# Culture-medium metabolites of human BT-474 breast cancer cells across a Fasnall dose series

The medium was collected from BT-474 human breast cancer cells after 24 h with Fasnall at 0.1 to 40 µM or with the DMSO vehicle. The cells were grown in RPMI-1640 with dialyzed serum. Fasnall was first described as a fatty acid synthase inhibitor, but this study identifies it as an inhibitor of mitochondrial respiratory Complex I. Levels in spent medium reflect both what the cells take up and what they release.

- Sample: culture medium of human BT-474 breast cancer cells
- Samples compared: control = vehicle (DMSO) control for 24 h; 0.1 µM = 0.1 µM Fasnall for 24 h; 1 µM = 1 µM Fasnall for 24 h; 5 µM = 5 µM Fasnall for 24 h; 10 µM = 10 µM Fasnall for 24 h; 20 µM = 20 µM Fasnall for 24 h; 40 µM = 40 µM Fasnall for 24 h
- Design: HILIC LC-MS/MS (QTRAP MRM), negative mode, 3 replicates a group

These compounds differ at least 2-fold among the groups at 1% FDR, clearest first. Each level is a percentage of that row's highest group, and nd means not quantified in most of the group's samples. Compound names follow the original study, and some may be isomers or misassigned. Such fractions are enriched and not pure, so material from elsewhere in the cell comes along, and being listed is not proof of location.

name	control	0.1 µM	1 µM	5 µM	10 µM	20 µM	40 µM
Lactic acid	27	35	64	100	95	91	69
Taurine	31	30	39	68	79	83	100
Butyric acid	86	90	100	82	66	62	40
Pyruvic acid	84	83	100	76	63	50	36
2-Oxoglutaric acid	96	100	92	57	49	48	49
Glucose	100	96	75	49	55	61	76
Fumaric acid	34	63	66	71	61	100	64

Lactate in the medium rises sharply from 5 µM, while pyruvate and butyrate decline at the higher doses. Glucose is lowest at 5–10 µM. Together these fit a switch toward glycolysis when respiration is impaired. Taurine also accumulates steadily with dose.